Title: Triacylglycerol and cholesteryl ester species across subcutaneous and visceral white adipose tissue of lean and obese humans

Human white adipose tissue from the abdominal subcutaneous and visceral depots was pooled by depot and body type. Lean donors had a BMI under 25 and obese donors a BMI over 40. Lipids were extracted with the Folch method, separated by C30 reversed-phase chromatography and quantified semi-absolutely against spiked internal standards. This part of the analysis covers the neutral storage lipids, mainly triacylglycerols, which fill the adipocyte lipid droplet, and cholesteryl esters.

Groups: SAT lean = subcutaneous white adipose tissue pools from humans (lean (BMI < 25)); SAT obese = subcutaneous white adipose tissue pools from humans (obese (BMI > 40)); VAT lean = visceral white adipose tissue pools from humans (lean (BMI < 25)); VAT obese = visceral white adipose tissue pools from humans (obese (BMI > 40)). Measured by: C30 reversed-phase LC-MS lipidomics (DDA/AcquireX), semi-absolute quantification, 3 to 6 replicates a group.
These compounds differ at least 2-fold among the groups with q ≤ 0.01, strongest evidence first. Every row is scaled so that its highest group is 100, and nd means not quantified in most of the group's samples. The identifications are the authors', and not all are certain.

- CE 22:6  SAT lean = 55, SAT obese = 11, VAT lean = 100, VAT obese = 20
- TG 14:0_16:0_17:1  SAT lean = 22, SAT obese = 52, VAT lean = 14, VAT obese = 100
- TG 18:1_20:5_22:6  SAT lean = 9, SAT obese = 100, VAT lean = 34, VAT obese = 35
- TG 56:9  SAT lean = 24, SAT obese = 100, VAT lean = 38, VAT obese = 72
- TG 14:0_16:0_18:4  SAT lean = 23, SAT obese = 100, VAT lean = 39, VAT obese = 79
- TG 16:1_16:1_22:6  SAT lean = 27, SAT obese = 100, VAT lean = 33, VAT obese = 71
- TG 54:7  SAT lean = 28, SAT obese = 100, VAT lean = 42, VAT obese = 89
- CE 18:2  SAT lean = 76, SAT obese = 25, VAT lean = 100, VAT obese = 29
- TG 52:6  SAT lean = 32, SAT obese = 100, VAT lean = 40, VAT obese = 87
- TG 16:1_18:1_20:4  SAT lean = 29, SAT obese = 81, VAT lean = 52, VAT obese = 100
- TG 14:1_18:2_18:3  SAT lean = 34, SAT obese = 82, VAT lean = 29, VAT obese = 100
- TG 52:7  SAT lean = 32, SAT obese = 100, VAT lean = 41, VAT obese = 75
- TG 16:0_18:1_20:5  SAT lean = 32, SAT obese = 100, VAT lean = 37, VAT obese = 67
- TG 52:5  SAT lean = 36, SAT obese = 98, VAT lean = 50, VAT obese = 100
- TG 60:4  SAT lean = 59, SAT obese = 27, VAT lean = 100, VAT obese = 47
- TG 14:0_16:0_22:5  SAT lean = 34, SAT obese = 100, VAT lean = 45, VAT obese = 67
- CE 20:4  SAT lean = 80, SAT obese = 30, VAT lean = 100, VAT obese = 40
- TG 51:5  SAT lean = 35, SAT obese = 100, VAT lean = 58, VAT obese = 99
- TG 48:5  SAT lean = 38, SAT obese = 88, VAT lean = 44, VAT obese = 100
- TG 56:8  SAT lean = 35, SAT obese = 100, VAT lean = 54, VAT obese = 75
- TG 50:6  SAT lean = 38, SAT obese = 100, VAT lean = 45, VAT obese = 90
- TG 48:4  SAT lean = 40, SAT obese = 81, VAT lean = 48, VAT obese = 100
- TG 58:10  SAT lean = 28, SAT obese = 100, VAT lean = 84, VAT obese = 73
- TG 14:0_14:0_20:5  SAT lean = 35, SAT obese = 100, VAT lean = 55, VAT obese = 79
- TG 60:10  SAT lean = 28, SAT obese = 100, VAT lean = 75, VAT obese = 57
- TG 57:2  SAT lean = 60, SAT obese = 36, VAT lean = 100, VAT obese = 57
- TG 50:5  SAT lean = 44, SAT obese = 100, VAT lean = 49, VAT obese = 98
- TG 15:0_16:0_20:4  SAT lean = 35, SAT obese = 97, VAT lean = 85, VAT obese = 100
- TG 53:6  SAT lean = 36, SAT obese = 100, VAT lean = 53, VAT obese = 81
- TG 16:0_16:0_20:4  SAT lean = 39, SAT obese = 95, VAT lean = 67, VAT obese = 100
- TG 16:0_18:3_22:6  SAT lean = 35, SAT obese = 100, VAT lean = 65, VAT obese = 76
- TG 54:6  SAT lean = 40, SAT obese = 100, VAT lean = 62, VAT obese = 77
- TG 50:4  SAT lean = 46, SAT obese = 94, VAT lean = 54, VAT obese = 100
- TG 54:8  SAT lean = 41, SAT obese = 100, VAT lean = 65, VAT obese = 82
- TG 56:7  SAT lean = 41, SAT obese = 100, VAT lean = 63, VAT obese = 74
- TG 53:5  SAT lean = 44, SAT obese = 94, VAT lean = 86, VAT obese = 100
- TG 48:3  SAT lean = 49, SAT obese = 91, VAT lean = 53, VAT obese = 100
- TG 46:2  SAT lean = 50, SAT obese = 85, VAT lean = 53, VAT obese = 100
- TG 46:4  SAT lean = 46, SAT obese = 77, VAT lean = 46, VAT obese = 100
- TG 44:1  SAT lean = 48, SAT obese = 77, VAT lean = 58, VAT obese = 100

Triacylglycerols carrying polyunsaturated chains such as 20:5 and 22:6 are highest in the obese subcutaneous pool and lowest in the lean subcutaneous pool. Cholesteryl esters (18:2, 20:4, 22:6) instead peak in lean visceral tissue and are lower in both obese depots. Each group is a pool of donors (only five lean donors in all), so the replicates are repeat analyses of the same pooled tissue, not separate individuals; whole tissue also contains stromal-vascular cells and blood.